Title: Protein levels in four human colorectal cancer cell lines after miR-195-5p or miR-497-5p mimic transfection (rows 1–445 of 1335)

HCT116, RKO, SW480 and DLD-1 colorectal cancer cells were transfected with synthetic mimics of miR-195-5p or miR-497-5p, or with a control mimic of the nematode cel-miR-39-3p, and whole-cell lysates were collected 48 hours later. miR-195 and miR-497 belong to the miR-15 family and share a seed sequence. Both are often reduced in colorectal tumours, and restoring them is being explored as a way to make cells more sensitive to chemotherapy such as oxaliplatin. HCT116 and RKO are microsatellite-unstable with wild-type p53, whereas DLD-1 and SW480 carry mutant p53.

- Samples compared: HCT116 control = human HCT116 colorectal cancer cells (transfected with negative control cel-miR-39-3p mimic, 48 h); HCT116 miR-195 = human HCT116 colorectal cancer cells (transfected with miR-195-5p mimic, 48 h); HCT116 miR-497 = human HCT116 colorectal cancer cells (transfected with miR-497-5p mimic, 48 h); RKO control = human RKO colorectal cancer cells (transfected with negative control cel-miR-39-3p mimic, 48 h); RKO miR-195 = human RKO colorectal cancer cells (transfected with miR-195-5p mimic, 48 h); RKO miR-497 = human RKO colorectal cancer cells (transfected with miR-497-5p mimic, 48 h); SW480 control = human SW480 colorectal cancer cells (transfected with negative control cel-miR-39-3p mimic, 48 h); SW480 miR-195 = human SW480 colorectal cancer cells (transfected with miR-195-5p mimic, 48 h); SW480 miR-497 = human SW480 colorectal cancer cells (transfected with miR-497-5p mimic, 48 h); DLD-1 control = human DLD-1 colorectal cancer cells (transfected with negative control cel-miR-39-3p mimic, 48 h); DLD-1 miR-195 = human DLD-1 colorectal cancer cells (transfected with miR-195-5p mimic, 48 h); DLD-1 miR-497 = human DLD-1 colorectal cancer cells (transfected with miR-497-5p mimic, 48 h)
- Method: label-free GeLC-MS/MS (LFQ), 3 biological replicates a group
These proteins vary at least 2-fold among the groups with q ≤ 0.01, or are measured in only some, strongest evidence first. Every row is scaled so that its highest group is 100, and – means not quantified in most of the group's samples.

gene,HCT116 control,HCT116 miR-195,HCT116 miR-497,RKO control,RKO miR-195,RKO miR-497,SW480 control,SW480 miR-195,SW480 miR-497,DLD-1 control,DLD-1 miR-195,DLD-1 miR-497
KRT18/KRT35,6,8,11,<1,<1,<1,76,79,80,85,94,100
KRT8/GFAP,8,11,12,<1,<1,<1,51,56,57,85,94,100
LGALS1,93,85,96,92,87,100,79,78,73,<1,<1,<1
HSPH1,<1,<1,<1,6,6,5,100,95,86,62,62,61
AKAP12,25,90,100,–,<1,<1,<1,<1,<1,–,–,–
VIM,100,51,55,–,<1,<1,42,31,30,–,–,–
FAT1,8,7,10,<1,<1,<1,<1,<1,<1,87,99,100
ACTN4,21,22,23,14,14,14,90,100,100,2,2,3
MYOF,20,21,24,<1,2,1,31,37,44,70,84,100
LGALS3,12,16,17,3,4,4,82,99,100,75,90,92
FTH1,11,16,17,1,<1,2,96,92,100,13,15,21
CRABP2/CRABP1,23,25,23,2,1,1,83,100,80,<1,<1,<1
PYGL,78,94,100,21,25,24,44,51,56,1,2,4
SLC2A1,7,7,8,1,2,1,100,95,93,27,27,29
OXR1,–,–,–,<1,2,2,77,92,100,1,1,2
S100A10,14,13,13,5,4,5,52,52,53,81,90,100
TUBB2B,26,26,27,3,3,3,86,90,100,4,7,6
UAP1,5,4,5,45,95,100,2,3,2,<1,<1,<1
ACAA2,3,4,3,24,25,28,27,32,33,100,100,97
SYK,–,–,–,<1,<1,<1,85,100,86,<1,1,<1
LCP1,<1,<1,1,95,100,84,<1,<1,<1,<1,<1,<1
UPP1,–,–,–,100,87,90,<1,1,1,1,<1,1
S100A16,2,1,2,100,100,89,6,6,9,23,24,26
ASS1,–,–,–,–,<1,–,13,15,16,100,82,70
MYO1D,1,2,2,–,–,–,100,98,92,16,21,19
MVP,<1,5,5,–,3,4,–,–,–,56,75,100
COMT,17,16,13,17,17,11,1,–,–,96,100,96
ANXA6,25,29,30,21,26,27,83,96,100,10,11,12
PCK2/PCK1,4,2,7,13,19,13,69,91,100,47,44,42
ANXA1,79,92,100,<1,1,1,–,–,<1,55,61,69
CPOX,62,66,72,32,34,33,6,7,7,87,96,100
MYO6,14,18,15,1,2,1,3,3,6,84,94,100
SLC1A5,10,6,5,15,12,11,96,100,100,15,11,10
PKP3,3,2,2,–,–,–,55,45,50,86,93,100
DECR1,19,32,34,80,95,100,1,–,3,11,13,16
NCEH1,6,9,9,–,3,2,15,18,22,75,100,100
PDLIM5,100,67,58,9,6,4,38,37,32,66,57,50
SCRIB,5,9,6,80,89,100,28,24,31,36,37,38
CTSD,17,19,19,10,15,15,64,76,85,94,96,100
UGP2,5,7,8,12,13,14,41,40,45,80,89,100
S100A4,3,5,5,–,–,–,75,81,100,–,–,–
ANXA3,9,14,14,–,–,–,61,63,68,86,91,100
SLC3A2,20,16,15,13,12,12,94,100,90,35,33,32
GLRX,<1,2,2,77,87,100,3,7,7,–,–,1
MSN,81,83,94,10,10,10,78,85,100,42,50,50
GSN,3,11,13,26,27,34,64,88,100,57,75,84
RCN1,15,15,15,9,9,10,82,100,94,28,28,29
NAPG,8,9,7,19,10,11,100,85,74,23,17,13
TJP2,2,1,3,2,3,4,47,58,54,89,97,100
VAT1,68,88,90,94,100,90,51,54,58,7,8,7
RBP1,2,2,3,–,–,–,83,95,100,–,–,–
SFN,12,15,17,15,12,13,82,82,97,87,89,100
MISP,–,–,1,–,–,–,20,22,16,64,90,100
PPP1R2/PPP1R2B,7,7,6,6,6,5,100,98,85,7,10,8
LIMA1,6,10,9,24,26,30,69,67,67,94,94,100
DSG2,47,43,41,9,8,8,7,8,5,100,88,96
TES,45,57,62,8,13,20,90,95,100,50,55,58
NDRG1,13,23,23,4,4,5,69,84,100,–,3,4
ITGB1,21,24,23,78,96,100,14,14,15,17,18,19
SH3KBP1,<1,2,2,–,–,–,77,87,100,5,6,6
TGM2,<1,–,–,–,–,–,47,75,100,<1,–,–
TMT1B,–,4,4,–,4,–,62,79,100,–,2,–
GFPT1/GFPT2,16,11,9,46,32,35,40,34,32,100,90,90
TUBB3,91,100,99,14,12,13,82,77,74,85,83,82
ACTN1/ACTN3,19,20,19,45,43,44,94,98,100,17,20,19
EPHX1,19,33,36,–,10,7,41,52,62,93,100,88
PPL,–,2,2,–,–,–,3,6,13,80,77,100
LIMS1/LIMS3/LIMS4/…,6,10,9,2,5,–,75,100,95,10,10,10
SLC7A5/SLC7A7,25,19,17,15,12,15,100,94,83,52,36,31
EPB41L1,–,1,–,–,–,–,–,–,3,91,91,100
UGDH,24,28,29,19,22,22,40,43,43,95,99,100
AHNAK,17,21,23,63,67,72,50,56,57,85,90,100
PSAT1,40,28,24,20,17,16,47,47,42,100,79,70
SQSTM1,16,16,16,13,17,18,100,100,93,19,19,19
HUWE1,15,14,15,36,41,41,96,98,100,60,55,62
CMAS,10,8,11,19,19,22,88,88,100,46,47,52
RPS6KA1/RPS6KA2,9,10,9,18,18,21,27,24,28,74,89,100
CD9,22,27,30,11,23,30,79,100,94,39,35,38
CTNNB1,17,14,15,–,–,–,61,89,100,69,69,70
EEF1A2,81,99,100,17,20,14,17,16,14,7,8,7
GGH,24,22,25,13,11,–,92,91,100,36,34,37
LMNA,82,94,100,20,24,25,78,82,88,69,73,76
GSTM3,–,–,–,7,8,9,–,–,–,71,85,100
SERPINE1,–,–,–,71,91,100,9,12,13,–,–,–
IPO7,28,26,24,17,17,17,79,71,68,92,100,93
SLC12A2,14,4,7,2,3,2,19,11,11,100,65,49
PDLIM7,36,41,34,57,57,62,95,100,94,15,10,16
FSCN1,81,97,100,39,47,44,38,40,44,17,20,21
EZR,78,92,100,19,20,20,36,37,38,54,62,64
SERPINB1,16,23,24,11,22,26,40,38,46,84,94,100
SHTN1,26,41,47,7,8,8,10,12,11,84,95,100
PLEC,38,37,38,25,24,24,99,99,100,71,71,77
ENAH/EVL,77,99,100,12,11,14,43,42,40,56,51,56
TPM1,–,7,7,13,11,13,–,–,–,69,84,100
TST,–,7,7,11,13,12,24,24,30,71,80,100
ISG15,6,5,12,15,16,16,5,5,7,86,87,100
ZYX,14,14,13,100,90,84,26,28,26,24,24,25
MTAP,37,36,40,100,96,93,19,16,20,24,23,22
ADGRE5/ADGRE2,13,19,16,43,39,42,100,96,95,80,82,93
HSPA1B/HSPA1A,100,60,57,60,38,36,22,21,21,41,33,29
ABHD10,100,89,84,26,22,23,14,9,13,26,18,21
DPYSL2,30,37,38,19,23,25,60,74,80,89,95,100
VCL,23,24,20,21,21,23,36,35,35,100,97,95
FHL2,7,6,–,100,97,93,53,52,54,38,31,41
FAM83H,8,15,–,85,100,78,23,25,27,43,52,52
HLA-B,85,100,91,40,41,50,83,66,82,11,10,8
CORO1C/CORO6,18,19,23,76,96,100,35,37,41,40,41,41
OCIAD2,7,9,12,36,63,100,10,11,12,7,6,7
IGF2BP1,6,7,12,–,6,8,76,90,100,–,–,–
FAHD2A/FAHD2B,14,–,8,–,12,9,70,70,100,13,11,13
PAPSS2,7,9,10,–,–,–,–,–,–,91,90,100
ACSL1,8,8,7,34,45,39,61,63,100,14,18,22
LAD1,15,11,16,–,–,–,60,53,60,90,97,100
PSPH,15,18,17,10,11,9,31,35,47,100,87,95
HEXB,58,63,50,14,16,14,43,61,67,96,83,100
EIF4A2,47,72,71,19,36,25,9,15,15,78,100,90
PHGDH,–,–,–,28,25,27,34,36,35,100,89,90
CYB5B,73,84,82,23,23,24,83,87,100,87,93,97
CORO1A,12,21,15,24,25,27,87,81,100,84,90,69
FDFT1,50,49,44,24,23,19,20,14,10,92,100,95
AK1/AK5,24,28,29,86,99,100,30,29,35,22,23,25
ARG2,–,–,–,11,4,4,78,81,100,–,–,–
HSD17B12,30,50,46,55,53,48,94,80,100,16,–,17
HLA-A,35,49,49,82,99,100,95,90,98,19,18,21
FTL,64,74,73,67,90,100,64,59,58,–,–,9
AK4,26,25,26,63,60,56,98,91,100,14,12,13
HGH1,36,23,21,100,98,98,20,15,16,35,31,30
PROCR,6,17,12,100,89,88,–,–,–,18,17,17
TOMM34,25,22,19,64,53,52,100,88,79,37,36,33
HMGCS1/HMGCS2,75,59,55,20,19,19,33,39,33,87,100,100
EEA1,17,12,12,81,89,100,45,53,43,86,84,87
MARCKS,30,53,47,15,23,27,19,23,27,64,95,100
DSP,16,31,32,–,–,–,50,87,100,68,82,88
UBA2,31,29,29,22,22,22,100,86,90,32,29,31
ANXA4,25,35,39,20,20,23,38,39,46,83,85,100
SPTBN1,31,33,33,28,30,29,50,52,50,94,97,100
SLC25A13,15,17,19,37,46,46,76,87,100,39,37,38
CTNNA1/CTNNA2,31,29,31,27,22,14,77,94,90,94,98,100
APRT,75,93,82,16,23,26,82,93,98,81,95,100
SGPL1,33,12,–,17,19,18,24,29,29,84,100,84
NARS1,65,55,56,65,63,63,26,27,26,100,96,89
GOT1,76,88,83,24,23,27,72,78,81,100,98,99
C2CD2,–,2,2,78,81,100,–,–,–,–,–,–
SMARCC1,73,88,100,9,13,15,17,22,24,33,36,40
DNAJB11,77,61,64,14,–,11,100,89,76,79,71,89
MYO18A,–,7,10,–,6,7,12,15,17,73,84,100
EFL1,20,25,24,89,84,100,28,15,24,23,20,17
PPFIBP1/PPFIBP2,45,54,57,11,22,28,83,98,100,30,36,34
CTSZ,15,19,19,11,9,8,86,93,100,–,–,–
S100A6,29,41,44,80,79,100,33,35,35,15,12,14
IDH2,36,45,48,22,25,29,38,40,46,97,100,99
HMGA1,69,76,74,83,100,93,60,60,56,22,20,21
PLIN3,71,94,100,68,81,86,25,28,31,60,70,74
OXCT1/OXCT2,45,48,54,91,97,100,19,22,23,26,26,27
IDH1,23,35,37,29,37,40,29,36,41,81,100,95
LASP1,20,29,30,30,37,40,86,100,100,42,49,54
TRIP6,35,37,33,87,99,100,39,44,47,19,16,12
SHMT1,55,57,55,19,22,17,38,45,47,100,96,84
CKB,89,100,99,–,–,–,14,14,15,–,–,–
IMPA1,100,100,98,67,53,54,26,28,26,25,18,26
KPNA2,100,61,61,37,28,26,65,62,58,54,47,48
ANXA2/ANXA2P2,25,31,31,39,41,43,81,90,100,59,65,73
NT5DC1,82,82,100,19,15,15,13,14,15,–,–,–
H1-0,71,95,100,27,23,20,92,75,79,30,30,31
GTF2I/GTF2IRD2/GTF2IRD2B,68,80,77,52,65,66,88,98,100,24,32,30
PXN,23,23,28,57,95,100,14,13,11,36,40,43
ANXA5,49,60,63,95,100,100,26,25,28,45,45,51
ME2,30,40,43,81,100,99,17,22,29,82,80,83
PRDX5,25,30,31,18,21,22,22,27,29,83,81,100
ARFIP2,24,26,27,20,12,19,41,34,34,100,81,85
JUP,26,29,28,–,–,–,24,27,28,91,100,98
STUB1,19,18,20,56,56,60,45,39,42,87,88,100
CBR1,–,–,–,99,100,95,67,77,82,22,23,27
SEC16A,14,21,25,78,95,100,24,27,27,62,75,83
TGFBI,–,–,–,–,–,–,65,87,100,8,–,7
GIPC1,19,28,25,70,80,84,37,52,57,75,89,100
DCXR,62,92,100,15,15,11,36,33,50,20,22,22
ACAA1,21,17,15,19,21,22,18,18,20,85,100,100
TRIM29,–,–,–,–,–,5,89,95,100,–,13,15
ME1,36,40,45,–,–,–,22,26,27,83,91,100
FUBP1,100,86,88,92,87,91,95,87,80,34,29,28
CLIC4,14,29,31,51,64,74,63,71,77,76,83,100
CKMT1A,56,86,100,–,–,–,7,5,10,–,–,–
CKAP4,48,61,66,30,37,36,40,46,49,86,98,100
SMTN,3,–,–,100,22,19,6,–,–,–,–,–
SEPTIN9,58,69,70,29,32,30,82,86,87,91,100,99
EFHD2/EFHD1,25,31,33,47,49,51,97,97,100,60,62,69
BIN1,13,11,10,19,19,17,11,12,10,96,100,89
CLIP2,–,18,14,–,13,–,73,94,100,30,28,30
STK4,16,12,22,87,100,98,70,73,85,–,12,17
ECHS1,28,38,37,87,89,78,21,25,30,88,87,100
ACADVL,31,32,36,35,43,44,82,91,100,35,33,38
GNAS/GNAL,37,41,41,95,100,88,42,41,43,22,24,28
NES,69,59,63,–,7,–,94,100,90,–,–,–
SPRY4,30,25,24,100,80,72,14,12,11,–,–,–
MTDH,43,44,43,96,96,100,40,39,38,29,31,33
G6PD,60,63,57,36,33,31,73,72,70,98,100,96
EIF3J,45,46,52,27,32,31,82,90,92,89,98,100
SRFBP1,19,14,15,94,100,88,23,21,18,23,24,24
CAMK2D,32,28,40,33,54,54,15,18,19,87,100,98
RCC2,83,95,100,27,42,41,42,48,56,53,59,58
NUDCD1,39,42,43,76,100,91,28,30,30,29,25,23
ABCF2,51,24,19,100,65,56,53,47,42,49,42,35
ACOT1/ACOT2,–,–,–,26,27,31,89,95,100,36,35,32
AGO2/AGO3,34,42,38,62,93,100,–,17,14,17,24,20
PCBD1,29,24,22,51,51,59,22,27,27,82,100,96
PLCG1,11,13,14,73,100,97,19,19,27,15,18,16
ACSL4,37,34,36,71,73,73,87,100,88,26,27,27
MEPCE,38,34,37,100,84,82,73,55,53,12,14,–
IMPDH1,35,44,46,73,91,100,33,39,41,25,28,29
ERP29,45,50,48,34,34,30,40,41,45,88,95,100
POP1,53,47,45,100,96,95,33,31,35,34,36,36
TXNDC9,–,–,–,24,23,21,100,88,90,65,70,76
SERPINH1,88,100,97,71,86,88,41,47,52,32,38,36
EPHA2/EPHA6/EPHB2/…,84,88,96,80,91,100,75,82,89,23,23,29
NAPA,19,17,16,57,62,64,47,52,52,97,95,100
PTK2,45,54,46,78,100,89,–,–,–,19,25,29
HMGA2,21,67,100,26,38,93,20,25,29,11,–,–
LPCAT2,11,16,13,–,–,–,49,90,100,17,19,27
SUCLA2,28,28,28,40,37,41,94,97,100,75,68,71
FASN,100,73,64,51,41,38,56,49,42,45,41,34
APLP2,13,13,15,13,14,12,100,85,96,13,19,17
GLRX3,28,36,30,95,93,100,90,95,95,63,72,63
IGF2R,22,25,24,26,18,18,100,84,71,47,36,32
CAPN1,33,41,42,32,35,40,44,52,56,84,98,100
SPTAN1,36,38,40,42,41,42,69,70,69,97,95,100
DPM3,16,14,16,87,90,100,17,19,20,24,24,27
HSP90AB1/HSP90AB3P,100,89,87,81,71,73,38,40,38,68,69,68
CXADR,17,19,20,–,–,–,85,99,100,24,38,33
RAD50,25,23,24,28,28,23,49,54,61,71,92,100
SLC7A8,–,–,–,–,–,–,65,89,100,6,–,–
FAM91A1/LINC00869,24,20,20,100,64,63,21,21,23,32,29,29
RAB8B,19,31,43,57,82,100,16,13,20,23,32,40
DLD,39,35,37,90,100,97,56,54,58,39,36,38
CHMP4B,25,36,36,80,86,83,100,94,99,78,88,86
CTSC,86,96,100,35,28,32,85,55,58,13,–,–
CPD,100,94,74,21,23,26,31,28,26,17,14,17
SND1,39,47,43,97,99,100,86,91,90,45,50,48
H1-3,–,–,–,100,93,69,–,–,–,19,16,11
MSH2,51,35,31,47,44,42,100,94,89,33,30,24
RNPEP,31,38,39,30,35,31,26,32,34,87,100,95
DDRGK1,28,30,27,100,86,85,55,49,48,82,73,79
RRM2,71,31,27,71,42,39,82,73,59,100,60,52
CTNND1,58,52,48,36,33,32,47,49,48,86,100,94
TOP2A,63,31,29,42,30,30,100,79,68,79,60,57
HP1BP3,93,97,100,65,72,79,31,36,37,70,72,73
POR,44,47,48,31,33,34,61,62,57,92,96,100
FKBP11,–,–,–,93,100,99,75,77,92,24,28,28
CUL4B,60,68,71,28,28,31,92,99,100,71,77,73
EGFR/ERBB2,16,12,12,–,–,–,96,100,92,35,47,43
ANXA11,43,35,31,41,39,33,44,38,35,100,90,81
DUT,39,31,30,83,66,68,100,91,99,65,57,52
ROCK2,12,–,14,37,28,34,93,100,83,88,84,76
MPZL2,–,–,–,–,–,–,74,67,100,–,9,–
PFKP,100,98,98,48,49,50,35,39,40,46,54,57
CNDP2,33,42,43,64,80,75,38,40,44,90,100,94
TXNDC17,24,27,27,62,64,73,93,95,100,53,65,73
CPNE3/CPNE8/CPNE5/…,43,50,54,83,100,92,31,34,37,43,47,48
USP11/USP4,66,100,89,–,–,–,16,16,–,–,–,10
EPCAM,27,28,28,–,–,–,63,61,58,100,88,83
TCF25,96,99,100,52,56,62,22,29,29,30,22,24
HK2/HK3/HKDC1,32,34,33,100,94,90,93,94,90,79,87,90
HNRNPDL,94,80,79,100,88,85,32,31,29,77,74,74
MTHFD1,41,40,44,70,69,73,93,98,100,76,79,81
NAMPT,37,39,40,45,50,45,81,93,93,89,100,100
PYM1,66,53,46,26,21,19,83,76,65,100,92,88
ARHGAP18,70,97,100,24,36,35,–,17,–,74,72,54
MKI67,100,62,60,52,30,30,89,71,60,76,51,56
SCFD1,86,97,94,37,38,29,91,97,100,39,43,35
PEA15,15,16,15,63,100,92,18,21,20,21,23,22
SEC22B,19,22,20,43,44,51,33,34,36,88,91,100
HK1/HKDC1,31,40,42,92,98,100,80,84,83,56,69,71
MCMBP,100,82,83,35,30,28,45,37,33,46,43,43
CDC123,24,26,25,85,93,100,–,20,28,22,29,20
TFRC,45,39,38,38,34,32,88,100,92,44,51,49
RIC8A/RIC8B,25,19,18,71,100,77,38,48,48,56,50,41
GPD2,93,100,91,62,61,59,69,68,72,28,32,23
PDXK,26,42,47,44,47,48,89,100,99,97,98,91
PPAT,89,100,95,58,72,69,36,32,37,43,47,50
IGF2BP3,73,95,100,20,33,33,29,29,37,15,13,19
FLNA,40,43,44,67,68,69,96,100,95,68,68,75
RIOX2,100,96,91,49,58,56,25,–,–,54,57,44
UFC1,35,29,28,99,89,100,42,32,35,55,57,48
LMAN1,26,31,27,23,23,18,39,39,40,100,89,82
VAMP8,–,–,–,–,–,–,100,98,71,22,20,–
ITGB4,18,21,24,–,–,–,86,95,100,87,84,92
DTYMK,27,28,30,77,78,83,96,87,100,78,80,92
ATP1A1/ATP1A3/ATP1A2/…,40,47,46,48,46,49,96,100,99,60,61,61
BAG3,100,74,75,62,56,61,34,35,33,82,82,78
RAP1GDS1,100,93,88,41,51,50,24,28,27,67,61,65
NUCKS1,20,58,73,15,23,40,21,35,54,66,75,100
GLG1,90,99,100,49,50,54,35,31,29,29,33,32
ASPH,82,100,93,50,73,70,25,27,29,47,51,41
NIT2,77,88,100,74,79,76,18,26,31,45,52,58
RALY,27,36,38,48,47,52,91,100,95,49,52,46
CAT,42,61,65,34,35,39,48,56,62,88,92,100
ARHGEF2,54,54,38,74,89,100,34,34,29,22,22,22
CA2,100,55,58,40,17,15,–,–,–,43,25,31
LARS1,82,90,91,92,100,98,60,65,65,36,39,35
GRHPR,54,56,63,29,34,33,66,62,70,92,97,100
GDF15,–,–,–,12,11,16,–,–,–,100,66,65
TAF15,87,54,56,37,29,32,62,41,44,100,79,73
PPM1G,82,79,81,88,82,88,100,90,85,44,39,39
GFUS,26,45,42,77,97,100,22,27,36,48,52,55
SLC25A24,18,25,33,32,37,41,24,28,32,95,100,96
CASP7,71,99,100,26,35,56,19,19,23,33,43,52
GALE,20,33,35,52,47,46,87,91,100,49,52,55
OSBPL8/OSBPL5,75,80,75,90,100,96,52,49,42,28,31,30
RPA1,98,99,100,38,42,40,56,67,61,31,37,32
TFG,91,100,99,55,57,54,32,35,32,64,64,62
SLC16A3,49,48,46,36,32,30,92,95,100,31,24,27
PDIA6,39,39,39,76,75,74,89,100,100,90,94,90
CYCS,36,37,36,44,46,48,100,94,95,74,72,80
SRPRA,41,23,22,74,36,33,59,41,36,100,62,56
TAGLN2/TAGLN3,50,48,47,36,38,42,100,91,98,58,60,59
GNAI1/GNAO1/GNAT1/…,38,90,100,–,–,8,–,–,10,–,–,–
GTF3C5,41,35,34,100,81,77,26,25,29,30,29,29
LYPLAL1,71,74,85,28,24,23,21,31,27,99,85,100
MAP1B/MAP1A,3,4,3,–,–,–,100,65,69,–,–,–
PSMD2,70,75,70,99,96,100,58,63,59,36,43,42
MACROH2A1,39,42,42,52,52,52,70,71,72,93,94,100
CYRIB/CYRIA,59,70,74,96,93,100,30,30,35,67,59,72
ARRB2,25,22,26,80,100,92,21,–,23,–,–,–
ACOT7,100,91,86,80,74,77,44,44,43,39,34,35
GLS,39,40,41,70,79,81,85,93,100,59,62,65
HSD17B10,32,44,47,44,54,55,85,88,100,51,57,65
EIF5B,77,61,60,49,40,42,100,91,81,45,41,38
TUBA4A,–,–,–,22,20,21,80,85,100,56,46,46
MYO1B,28,35,35,48,55,62,47,41,51,85,99,100
TMEM59,–,17,17,–,–,–,71,56,100,9,11,15
NIPSNAP1,53,92,100,35,51,44,25,24,31,72,75,83
EHD4,42,38,40,31,41,34,93,100,100,58,53,56
CD44,29,30,25,67,97,100,80,81,80,36,32,25
CD46,–,25,27,–,15,20,91,97,100,51,49,41
LAMP1,65,86,90,73,97,100,76,85,82,30,32,33
ESD,84,96,100,32,30,34,78,77,89,36,34,31
GYS1,21,22,16,88,84,100,–,–,–,16,29,21
NOLC1,89,86,100,33,38,42,75,72,68,90,83,90
CHORDC1,100,78,71,62,45,47,59,58,49,44,36,32
CASP3,20,23,27,52,67,67,68,71,80,75,83,100
TPT1/TPT1P8,55,41,42,44,36,36,100,88,87,80,75,76
PPP1R18,24,22,24,85,97,100,25,26,31,–,–,–
MBOAT7,38,44,45,57,65,65,30,33,35,93,93,100
IMPDH2,100,89,92,45,45,43,78,75,72,79,73,69
HSPA4L,60,51,45,100,91,100,54,50,47,35,27,28
RRM1,64,38,34,100,76,73,54,46,43,87,73,66
GLO1,79,91,99,76,82,80,37,36,42,81,93,100
IDE,92,92,100,36,34,36,76,80,79,51,55,56
ITGA6,29,28,31,–,–,–,92,84,93,77,79,100
DBNL,33,39,41,74,79,84,97,97,100,59,69,62
NAGK,20,27,23,32,39,40,42,48,57,88,91,100
MTHFD1L,100,89,91,70,66,63,34,38,33,46,49,46
CSK/MATK,45,52,52,86,99,100,42,46,48,33,39,37
PPT1,52,51,45,30,24,24,58,71,86,97,90,100
AKR7A2/AKR7L,66,89,100,31,36,30,62,77,86,23,25,26
CHLSN,18,23,26,52,60,81,91,93,100,57,58,69
RTF1,23,30,23,85,100,91,42,38,35,73,59,52
ARHGEF16,25,24,27,–,31,29,27,31,32,85,100,79
SLC20A1,15,16,16,–,–,–,47,100,59,–,–,–
SAE1,60,50,54,48,41,39,91,100,92,39,38,36
APEH,37,44,45,62,69,72,87,91,91,84,100,95
GSTO1,36,49,48,87,100,100,35,36,43,34,34,39
XPNPEP1,73,78,89,81,92,93,31,41,45,77,100,97
NUDC,70,71,71,91,100,99,42,43,41,45,45,43
TAX1BP1,–,13,14,–,–,–,39,57,67,56,83,100
DLAT,94,94,100,36,41,40,87,93,99,67,74,64
CDC37,70,68,66,100,98,90,43,44,41,82,82,82
PRDX3,86,98,100,49,54,48,39,37,43,67,66,71
CBR3,–,–,–,86,60,100,82,85,84,–,–,15
PDS5B,56,49,46,84,84,87,88,100,85,30,28,32
SNX9,23,22,24,24,22,22,94,97,100,30,27,25
TKFC,76,98,100,36,41,40,70,73,82,66,69,68
PSMD5,62,69,68,88,100,96,35,39,44,74,83,77
ATP1B1,25,37,28,31,24,25,24,19,21,100,89,99
FASTKD5,–,–,–,78,100,63,29,32,38,27,29,21
MARCKSL1,57,100,80,58,64,61,17,24,23,41,55,29
CBX1,89,95,100,53,47,44,27,27,34,32,34,38
KPNA3,39,24,–,67,53,57,100,94,84,66,53,49
UBE2O,100,89,80,27,29,23,38,37,39,20,19,19
PRKAR1A,100,93,92,29,27,28,37,39,39,31,31,22
S100A13,14,25,18,76,71,100,19,17,18,11,15,18
COX20,34,36,39,30,36,39,83,92,100,41,43,54
MARS1,44,45,47,62,57,61,95,98,94,97,100,93
PFAS,86,76,80,100,95,95,56,57,58,44,44,43
ALDOC,76,99,100,74,68,75,60,76,80,32,35,37
FAM3C,78,100,100,60,67,55,33,33,35,23,29,30
LGALS8,–,–,–,21,21,23,100,96,88,24,24,31
PDAP1,49,40,43,82,74,70,100,98,95,33,37,33
SYNCRIP,96,91,94,41,41,42,88,99,99,95,100,99
S100A11,–,–,–,47,56,63,82,89,100,19,26,31
YWHAH,100,90,88,41,36,34,69,59,56,99,81,84
OGFR,63,71,66,82,100,94,63,66,63,26,34,35
GART,87,84,89,55,53,53,95,98,100,46,52,49
SNX2,36,39,39,78,82,84,75,78,79,99,92,100
NIBAN2,37,37,35,100,90,93,51,53,55,92,98,94
CRYZ,43,50,55,58,55,61,33,36,39,89,91,100
BDH1,–,22,24,96,100,97,57,46,61,19,–,21
GNPDA1/GNPDA2,31,46,46,82,100,92,47,55,70,33,35,36
G3BP2,100,68,59,85,62,60,51,46,37,92,82,74
CSDE1,100,71,58,56,43,38,73,70,59,82,80,69
OGDH/OGDHL,53,49,47,35,32,42,85,100,97,68,73,74
TPP2,38,42,46,89,95,100,58,62,61,66,76,72
CTTN,47,63,63,79,89,88,35,40,40,84,96,100
ALDH9A1,51,64,65,89,100,100,39,45,49,62,65,67
CAD/CPS1,74,75,71,44,44,43,98,100,97,60,64,58
HDGFL2/HDGFL3,74,96,100,36,44,42,42,42,45,63,64,64
DHX30,100,86,82,73,68,68,54,43,44,45,42,31
NUP50,83,53,52,72,57,52,43,31,32,100,79,61
ATP6V1A,40,45,50,53,65,68,83,97,100,74,79,82
ILK,28,39,38,41,40,41,77,89,100,43,46,44
ALDH2/ALDH1A1,37,37,37,100,93,84,43,47,49,55,51,46
PRPS1,85,99,100,91,85,85,73,74,75,36,38,39
PNPT1,42,43,43,65,70,70,92,96,93,91,100,99
PKM,47,51,54,70,82,83,59,60,63,95,100,99
ATP5F1A,85,98,100,83,97,95,44,48,51,72,72,73
HNRNPD,100,91,98,88,91,90,48,44,45,44,40,45
UCHL3,33,32,46,69,77,80,97,87,94,81,77,100
RBBP4,98,95,100,82,89,85,54,64,64,41,43,38
SLK,27,34,30,79,92,100,74,62,71,88,89,80
TYMS,93,26,26,87,50,29,67,49,32,100,83,74
RPA2,95,94,100,45,33,37,62,66,70,29,29,30
STXBP2,25,40,36,–,–,–,37,41,53,97,92,100
SLC25A6,51,51,56,41,39,30,79,68,79,100,85,94
FABP5/FABP5P3,95,100,97,85,91,97,39,40,44,37,39,40
SERPINB9/SERPINI2,67,57,100,–,11,17,–,12,13,–,–,–
BLMH,100,91,91,51,51,47,40,36,44,39,35,29
GBE1,92,100,95,48,55,56,35,40,44,53,53,53
PEBP1,69,80,86,70,77,80,40,43,49,87,95,100
VDAC1,43,50,51,44,43,40,93,98,100,64,65,68
MAP4K4,83,100,84,49,44,54,30,29,40,34,19,22
SRPK2,–,27,27,26,31,43,94,99,100,–,23,21
AK3,29,27,32,45,39,27,100,69,75,68,51,55
HELLS,58,36,27,63,40,40,65,51,36,100,95,59
SEC23IP,90,100,99,46,48,47,33,24,35,52,55,52
RRBP1,40,46,51,39,47,52,64,73,74,85,92,100
TRNT1,33,25,24,89,91,100,76,79,82,43,48,44
VIL1,–,–,–,–,–,–,89,99,100,36,36,36
ALDH18A1,54,49,52,100,87,85,43,43,42,53,53,51
ATP5F1B,92,95,100,88,99,96,46,50,55,76,77,76
SNX12,24,22,21,18,22,26,79,100,74,26,27,33
LLGL2,–,14,–,10,–,–,17,17,–,100,48,46
BCCIP,63,65,69,93,100,88,33,37,30,36,33,35
CCT4,100,94,96,46,48,46,55,56,59,81,80,78
MAP4,100,80,78,78,69,64,47,42,40,95,84,78
PI4K2A,25,35,–,92,90,100,40,–,38,29,28,33

Differences between the cell lines are far larger than the effects of the mimics. RKO has almost no keratin 8 and 18 but is rich in plastin-2 (LCP1) and uridine phosphorylase. DLD-1 barely expresses galectin-1, and vimentin was not detected in it. Within HCT116, AKAP12 is several-fold higher after either miR-195-5p or miR-497-5p mimic than after the control mimic.